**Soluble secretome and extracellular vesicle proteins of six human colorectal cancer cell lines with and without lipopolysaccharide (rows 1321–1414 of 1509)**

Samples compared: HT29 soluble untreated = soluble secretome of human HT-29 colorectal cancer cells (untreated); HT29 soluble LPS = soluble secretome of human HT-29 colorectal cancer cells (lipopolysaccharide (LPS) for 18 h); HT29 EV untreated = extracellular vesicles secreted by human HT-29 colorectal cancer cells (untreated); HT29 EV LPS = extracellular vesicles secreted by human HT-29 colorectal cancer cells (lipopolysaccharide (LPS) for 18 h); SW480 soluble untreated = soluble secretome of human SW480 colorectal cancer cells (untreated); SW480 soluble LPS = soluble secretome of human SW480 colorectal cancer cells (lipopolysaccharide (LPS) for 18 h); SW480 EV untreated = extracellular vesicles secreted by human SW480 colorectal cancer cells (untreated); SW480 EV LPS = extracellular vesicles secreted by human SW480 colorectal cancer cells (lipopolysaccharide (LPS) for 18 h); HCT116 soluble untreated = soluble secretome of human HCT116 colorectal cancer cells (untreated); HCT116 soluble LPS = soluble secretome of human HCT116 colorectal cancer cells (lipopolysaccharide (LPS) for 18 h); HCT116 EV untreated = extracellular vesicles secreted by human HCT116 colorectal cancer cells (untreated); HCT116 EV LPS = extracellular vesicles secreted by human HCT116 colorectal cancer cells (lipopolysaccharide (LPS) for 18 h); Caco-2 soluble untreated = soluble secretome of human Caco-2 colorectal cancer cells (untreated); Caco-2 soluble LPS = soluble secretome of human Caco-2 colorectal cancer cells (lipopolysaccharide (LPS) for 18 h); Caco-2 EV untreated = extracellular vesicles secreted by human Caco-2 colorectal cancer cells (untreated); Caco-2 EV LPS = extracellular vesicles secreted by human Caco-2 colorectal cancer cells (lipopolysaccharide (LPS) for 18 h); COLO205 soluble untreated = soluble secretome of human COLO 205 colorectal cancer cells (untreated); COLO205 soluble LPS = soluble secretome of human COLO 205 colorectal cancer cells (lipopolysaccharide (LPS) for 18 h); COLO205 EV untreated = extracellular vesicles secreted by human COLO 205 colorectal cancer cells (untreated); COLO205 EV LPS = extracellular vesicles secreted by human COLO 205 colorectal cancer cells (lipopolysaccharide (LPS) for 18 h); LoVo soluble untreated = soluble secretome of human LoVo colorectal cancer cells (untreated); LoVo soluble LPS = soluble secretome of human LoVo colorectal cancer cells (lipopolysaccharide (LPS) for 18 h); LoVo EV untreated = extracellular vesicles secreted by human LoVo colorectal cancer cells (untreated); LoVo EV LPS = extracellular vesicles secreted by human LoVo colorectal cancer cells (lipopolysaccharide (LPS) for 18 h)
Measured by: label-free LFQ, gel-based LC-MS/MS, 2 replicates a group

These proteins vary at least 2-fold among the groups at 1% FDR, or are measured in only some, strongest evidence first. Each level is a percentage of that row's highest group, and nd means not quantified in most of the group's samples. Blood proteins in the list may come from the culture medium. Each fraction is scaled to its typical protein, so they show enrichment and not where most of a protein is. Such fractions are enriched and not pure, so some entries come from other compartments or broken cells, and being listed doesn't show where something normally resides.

gene	protein	HT29 soluble untreated	HT29 soluble LPS	HT29 EV untreated	HT29 EV LPS	SW480 soluble untreated	SW480 soluble LPS	SW480 EV untreated	SW480 EV LPS	HCT116 soluble untreated	HCT116 soluble LPS	HCT116 EV untreated	HCT116 EV LPS	Caco-2 soluble untreated	Caco-2 soluble LPS	Caco-2 EV untreated	Caco-2 EV LPS	COLO205 soluble untreated	COLO205 soluble LPS	COLO205 EV untreated	COLO205 EV LPS	LoVo soluble untreated	LoVo soluble LPS	LoVo EV untreated	LoVo EV LPS
GLRX	Glutaredoxin-1	18	12	33	nd	77	82	nd	nd	20	21	nd	nd	100	100	89	60	nd	nd	nd	nd	nd	nd	28	nd
SIGIRR	Single Ig IL-1-related receptor	nd	nd	29	60	nd	nd	16	16	nd	nd	nd	nd	nd	nd	27	32	nd	nd	82	100	nd	nd	nd	11
SEPTIN2	Septin-2	93	86	96	100	45	42	79	65	84	82	57	69	53	62	25	17	71	48	93	68	58	58	23	39
PABPC1/PABPC3/PABPC5	Polyadenylate-binding protein 1	67	64	48	31	56	57	50	54	73	71	39	33	89	89	16	23	68	54	36	23	100	96	71	47
DARS1	Aspartate--tRNA ligase, cytoplasmic	28	37	67	56	59	65	94	100	29	29	63	56	45	41	58	57	25	29	60	52	22	26	79	83
ENTPD8	Ectonucleoside triphosphate diphosphohydrolase 8	nd	nd	nd	nd	nd	11	82	88	nd	nd	nd	nd	nd	nd	100	88	nd	nd	nd	nd	nd	nd	nd	nd
SUPT16H	FACT complex subunit SPT16	18	17	38	37	48	44	58	53	100	87	80	71	29	47	26	28	25	32	55	61	54	64	76	87
ULK3	Serine/threonine-protein kinase ULK3	nd	nd	20	33	nd	nd	13	14	nd	nd	nd	nd	nd	nd	100	79	nd	nd	42	65	nd	nd	nd	nd
DAZAP1	DAZ-associated protein 1	58	57	30	13	32	27	14	nd	74	89	27	22	36	26	nd	nd	73	100	nd	nd	64	86	47	28
PCYT1A/PCYT1B	Choline-phosphate cytidylyltransferase A	nd	44	13	nd	53	59	44	nd	26	nd	nd	29	68	100	nd	nd	nd	24	nd	nd	21	34	nd	nd
POR	NADPH--cytochrome P450 reductase	22	16	39	nd	15	19	34	27	18	16	31	39	15	19	100	89	22	nd	22	nd	nd	nd	22	42
POF1B	Protein POF1B	nd	nd	23	39	nd	nd	nd	nd	nd	nd	nd	nd	nd	nd	65	100	nd	10	38	54	nd	nd	16	nd
FGFRL1	Fibroblast growth factor receptor-like 1	nd	39	nd	nd	11	nd	nd	nd	11	27	nd	nd	nd	nd	nd	nd	55	100	13	20	nd	nd	nd	nd
TSPAN13/TSPAN31	Tetraspanin-13	nd	nd	13	17	nd	nd	nd	15	nd	nd	nd	nd	nd	nd	92	100	nd	nd	21	39	nd	nd	nd	36
SNX6	Sorting nexin-6	nd	nd	27	40	25	29	60	35	33	38	64	86	41	31	98	100	10	17	31	49	17	nd	39	64
CDC42BPB	Serine/threonine-protein kinase MRCK beta	nd	nd	17	24	11	14	46	30	15	13	27	44	nd	nd	86	100	nd	nd	34	41	nd	nd	55	nd
MICA	MHC class I polypeptide-related sequence A	15	11	nd	nd	27	12	nd	nd	36	54	41	28	nd	nd	nd	nd	72	100	nd	nd	nd	nd	nd	nd
CCT2	T-complex protein 1 subunit beta	26	28	40	33	37	35	52	53	29	26	45	35	26	23	27	28	28	24	30	29	37	40	98	100
CRKL	Crk-like protein	96	90	37	44	nd	28	nd	nd	66	67	nd	25	44	52	17	nd	100	74	32	15	73	67	nd	nd
JAK1	Tyrosine-protein kinase JAK1	nd	nd	36	71	nd	nd	65	51	nd	nd	13	19	nd	nd	100	89	nd	nd	80	90	nd	nd	21	54
OGFOD1	Prolyl 3-hydroxylase OGFOD1	nd	nd	nd	nd	29	20	nd	35	100	80	nd	nd	nd	nd	nd	nd	43	15	nd	nd	44	20	33	nd
QARS1	Glutamine--tRNA ligase	35	37	40	34	34	34	54	43	95	100	68	64	43	43	43	65	41	32	39	29	50	54	86	98
ADH5	Alcohol dehydrogenase class-3	48	59	36	25	25	40	24	16	100	97	66	63	78	53	13	18	83	71	86	79	58	57	17	42
GTF2F1	General transcription factor IIF subunit 1	23	nd	nd	nd	32	29	18	nd	100	67	nd	54	29	26	nd	nd	31	30	nd	nd	22	13	nd	nd
COPS5	COP9 signalosome complex subunit 5	36	59	31	19	38	50	38	31	70	69	37	35	48	29	16	nd	59	44	35	30	97	100	38	54
B3GNT2	N-acetyllactosaminide beta-1,3-N-acetylglucosaminyltransferase 2	26	21	nd	nd	98	100	nd	31	46	37	nd	nd	nd	11	nd	nd	28	17	nd	nd	nd	nd	nd	nd
CTBP2	C-terminal-binding protein 2	nd	17	nd	32	13	nd	13	nd	18	19	43	54	nd	22	31	100	18	21	24	31	11	13	16	35
DDR1/DDR2	Epithelial discoidin domain-containing receptor 1	43	40	34	32	44	55	41	49	28	35	23	47	44	34	47	38	90	100	42	46	33	33	14	16
RAB7A	Ras-related protein Rab-7a	45	37	78	100	20	20	14	26	27	29	38	51	19	22	68	66	31	29	23	34	34	19	59	48
GSTA1/GSTA3/GSTA5	Glutathione S-transferase A1	nd	nd	nd	nd	nd	nd	nd	nd	nd	nd	nd	nd	100	93	14	16	nd	nd	nd	nd	nd	nd	nd	nd
HSP90AB1/HSP90AB3P	Heat shock protein HSP 90-beta	18	43	47	31	46	49	49	49	79	85	100	84	27	30	37	31	43	37	33	34	54	61	53	63
ARRB1	Beta-arrestin-1	25	22	31	nd	30	30	32	32	11	11	nd	15	100	78	62	67	35	53	36	26	20	26	32	46
RPS14	Small ribosomal subunit protein uS11	12	14	49	60	23	27	18	25	20	25	100	76	45	35	18	34	17	19	15	31	21	18	96	41
IL1R2	Interleukin-1 receptor type 2	43	18	nd	nd	nd	nd	nd	nd	nd	nd	nd	nd	66	62	nd	nd	46	61	nd	nd	82	100	53	12
DYNC1I2	Cytoplasmic dynein 1 intermediate chain 2	17	21	71	46	35	27	63	98	17	19	42	43	30	23	100	64	30	18	48	50	21	17	52	53
MAPKAPK3	MAP kinase-activated protein kinase 3	12	16	83	40	nd	nd	98	100	nd	45	57	nd	nd	nd	nd	65	nd	nd	31	nd	nd	nd	nd	nd
CSNK2B	Casein kinase II subunit beta	15	14	99	84	24	nd	nd	91	29	16	75	72	49	89	100	79	20	23	43	21	24	21	nd	75
USO1/DENND4C	General vesicular transport factor p115	15	28	31	30	20	16	34	20	33	29	72	75	26	32	17	42	25	21	57	64	33	36	84	100
ACTR3	Actin-related protein 3	37	29	42	80	20	20	38	39	29	27	24	29	50	48	83	56	30	34	56	100	33	32	42	34
FEN1	Flap endonuclease 1	64	70	45	39	78	75	71	69	58	62	41	44	58	53	18	28	89	97	63	46	100	89	80	71
SND1	Staphylococcal nuclease domain-containing protein 1	61	61	74	75	71	71	88	76	34	30	45	41	38	34	42	47	72	72	93	100	41	42	78	85
BOLA2	BolA-like protein 2	67	58	35	41	64	42	nd	15	50	49	23	20	70	57	34	nd	34	39	15	14	100	84	36	nd
HPCAL1/HPCA/NCALD	Hippocalcin-like protein 1	40	33	100	70	22	32	nd	nd	19	18	nd	66	nd	nd	nd	nd	nd	nd	nd	nd	30	nd	nd	25
MTA2	Metastasis-associated protein MTA2	14	23	25	nd	28	19	28	30	17	28	nd	33	nd	26	nd	nd	19	19	100	57	28	19	91	52
PGD	6-phosphogluconate dehydrogenase, decarboxylating	77	65	32	38	42	42	26	32	100	97	29	22	62	49	43	22	48	70	25	30	75	99	34	31
CXCL10	C-X-C motif chemokine 10	100	92	nd	nd	nd	nd	nd	nd	24	29	nd	nd	nd	nd	nd	nd	nd	nd	nd	nd	nd	16	nd	nd
SIRPA/SIRPB1/SIRPG	Tyrosine-protein phosphatase non-receptor type substrate 1	nd	nd	nd	nd	22	21	nd	nd	22	18	nd	nd	90	100	72	66	nd	nd	nd	nd	nd	nd	nd	nd
SARS1	Serine--tRNA ligase, cytoplasmic	30	38	76	83	56	71	91	70	34	31	63	57	27	22	38	47	49	38	87	100	35	37	83	91
KPNA3	Importin subunit alpha-4	28	28	33	nd	47	65	47	69	38	44	30	27	97	100	75	94	33	40	40	18	32	44	35	54
CELF1/CELF2	CUGBP Elav-like family member 1	37	25	71	100	29	nd	60	nd	26	20	74	53	25	47	nd	nd	15	19	56	54	36	26	nd	nd
NFKB2/REL	Nuclear factor NF-kappa-B p100 subunit	nd	nd	nd	nd	nd	nd	nd	nd	22	23	79	100	nd	nd	nd	nd	nd	nd	nd	nd	nd	nd	nd	nd
AP1M1	AP-1 complex subunit mu-1	38	26	nd	nd	31	37	57	49	52	51	49	51	100	79	nd	57	17	16	37	51	34	26	43	nd
P2RX4	P2X purinoceptor 4	nd	nd	nd	nd	nd	nd	nd	nd	nd	nd	nd	nd	nd	nd	100	82	nd	nd	nd	nd	nd	nd	13	20
RPS28	Small ribosomal subunit protein eS28	90	91	24	21	37	27	nd	nd	50	54	nd	nd	39	12	17	nd	47	46	nd	27	100	100	14	nd
SLC12A7	Solute carrier family 12 member 7	nd	nd	67	100	nd	nd	64	51	nd	nd	25	28	nd	nd	59	55	nd	nd	76	96	nd	nd	18	39
EWSR1	RNA-binding protein EWS	54	53	45	28	30	30	45	54	35	37	23	18	57	88	nd	67	72	70	64	63	100	87	51	36
DIS3	Exosome complex exonuclease RRP44	31	36	52	79	41	42	82	71	43	41	100	90	26	51	25	50	40	31	94	68	29	46	96	98
MIX23	Protein MIX23	41	28	14	13	54	48	nd	nd	48	62	nd	38	64	44	nd	nd	55	62	nd	nd	100	56	nd	nd
SNRNP200	U5 small nuclear ribonucleoprotein 200 kDa helicase	13	21	16	39	28	24	48	34	31	36	51	51	15	25	43	56	19	17	58	55	21	22	81	100
AIMP1	Aminoacyl tRNA synthase complex-interacting multifunctional protein 1	67	77	37	33	63	74	21	18	72	84	32	39	71	80	nd	20	85	72	54	35	79	69	95	100
BZW2	eIF5-mimic protein 1	98	76	36	48	47	55	49	44	59	56	19	25	35	50	nd	nd	90	65	41	42	96	100	53	56
RPA3	Replication protein A 14 kDa subunit	29	31	nd	nd	60	35	nd	nd	95	100	nd	nd	nd	34	nd	nd	nd	17	nd	nd	54	68	nd	nd
DRG1	Developmentally-regulated GTP-binding protein 1	42	27	39	41	31	36	65	49	30	28	43	51	80	83	55	37	22	17	49	45	60	64	47	100
PAPSS1	Bifunctional 3'-phosphoadenosine 5'-phosphosulfate synthase 1	14	19	nd	nd	23	15	14	nd	99	100	45	41	27	32	nd	42	22	17	32	37	20	29	45	47
MMS19	MMS19 nucleotide excision repair protein homolog	21	nd	31	48	nd	nd	46	25	21	22	88	100	13	23	nd	97	nd	nd	79	42	nd	nd	nd	nd
TRIP10	Cdc42-interacting protein 4	35	36	nd	21	nd	15	nd	nd	46	32	30	33	41	32	100	100	32	26	nd	nd	32	30	33	nd
CHST14	Carbohydrate sulfotransferase 14	46	38	26	16	100	93	24	44	43	38	20	25	13	nd	nd	nd	48	48	32	nd	28	33	nd	nd
PALS1	Protein PALS1	nd	nd	nd	nd	nd	nd	14	16	nd	nd	nd	nd	nd	nd	100	69	nd	nd	nd	nd	nd	nd	nd	nd
SELENOF	Selenoprotein F	nd	nd	nd	nd	nd	nd	nd	nd	23	19	nd	nd	96	100	nd	nd	nd	nd	nd	nd	nd	nd	nd	nd
SEPTIN11	Septin-11	78	63	78	80	58	53	85	70	72	73	43	33	70	70	57	17	52	91	74	92	100	81	44	40
TRIM28	Transcription intermediary factor 1-beta	32	33	34	29	91	85	68	56	48	46	62	60	87	100	14	41	46	48	50	49	16	25	15	33
USP15	Ubiquitin carboxyl-terminal hydrolase 15	51	17	nd	65	38	40	nd	70	100	97	89	92	nd	40	nd	nd	31	25	nd	nd	43	65	65	94
ENO1	Alpha-enolase	88	71	37	40	83	88	50	49	94	100	38	30	61	49	41	23	77	99	27	30	89	96	40	34
NHERF2	Na(+)/H(+) exchange regulatory cofactor NHE-RF2	30	30	65	76	nd	nd	34	45	17	15	54	39	nd	nd	nd	nd	31	81	100	91	30	nd	nd	46
TNC	Tenascin	nd	nd	nd	nd	nd	nd	nd	19	nd	nd	nd	nd	nd	nd	nd	nd	67	100	17	nd	nd	nd	nd	nd
STARD10	START domain-containing protein 10	32	24	14	18	nd	nd	nd	nd	nd	nd	nd	nd	100	96	80	56	39	41	40	36	nd	nd	nd	nd
EXOSC7	Exosome complex component RRP42	46	41	nd	17	59	70	48	nd	95	90	46	42	73	71	nd	nd	71	72	nd	nd	94	100	36	nd
AP1G1	AP-1 complex subunit gamma-1	43	43	47	34	23	27	35	29	72	75	80	70	99	100	80	56	35	27	71	64	53	49	65	89
CAST	Calpastatin	14	nd	nd	nd	23	24	nd	nd	15	31	nd	nd	100	76	nd	nd	nd	32	nd	nd	30	29	19	nd
ARPC1A	Actin-related protein 2/3 complex subunit 1A	39	nd	nd	nd	nd	nd	29	nd	62	57	nd	nd	76	76	86	65	37	18	54	nd	94	100	nd	83
ATP1A3	Sodium/potassium-transporting ATPase subunit alpha-3	nd	nd	nd	nd	nd	nd	32	20	nd	nd	100	82	nd	nd	nd	nd	nd	nd	nd	nd	nd	nd	nd	15
TIAL1	Nucleolysin TIAR	77	87	25	18	33	39	37	39	76	87	44	56	62	65	nd	nd	84	54	nd	51	61	100	59	67
YWHAB	14-3-3 protein beta/alpha	96	96	90	100	56	67	26	37	28	33	22	18	91	46	34	49	65	66	22	17	56	57	30	37
CBR1	Carbonyl reductase [NADPH] 1	88	86	36	20	75	80	57	25	nd	nd	nd	nd	44	34	33	27	56	89	16	20	100	100	19	19
ATP2B1/ATP2B2	Plasma membrane calcium-transporting ATPase 1	nd	nd	50	89	nd	nd	33	21	nd	nd	56	51	nd	nd	99	83	nd	nd	84	100	nd	nd	16	41
CRTAP	Cartilage-associated protein	nd	nd	nd	nd	63	99	95	77	60	75	nd	100	29	nd	nd	nd	nd	16	nd	nd	nd	17	nd	nd
S100A8	Protein S100-A8	15	19	55	100	nd	nd	nd	86	nd	nd	nd	nd	18	20	88	82	nd	nd	nd	41	nd	nd	nd	nd
GALNS	N-acetylgalactosamine-6-sulfatase	75	73	47	nd	22	28	nd	nd	21	23	nd	nd	84	100	nd	nd	51	82	nd	nd	23	16	nd	nd
SKIC3	Superkiller complex protein 3	18	22	37	53	40	47	100	67	nd	nd	nd	nd	37	nd	60	72	nd	nd	70	71	nd	nd	nd	nd
NADSYN1	Glutamine-dependent NAD(+) synthetase	82	57	58	nd	24	31	nd	25	nd	16	nd	nd	60	40	nd	nd	48	29	nd	nd	100	78	40	nd
PSMD12	26S proteasome non-ATPase regulatory subunit 12	25	21	32	46	50	52	95	100	33	31	65	81	38	41	42	46	17	30	44	33	24	34	34	60
XRN2	5'-3' exoribonuclease 2	30	51	20	nd	90	66	32	38	98	100	20	36	40	48	nd	nd	65	62	31	15	38	39	32	nd
NCBP1	Nuclear cap-binding protein subunit 1	46	62	59	47	73	77	82	75	22	28	66	53	20	31	40	52	42	27	52	60	45	52	74	100
XPO5	Exportin-5	21	15	nd	49	26	20	46	nd	63	41	70	69	45	44	57	57	29	24	53	71	nd	18	100	63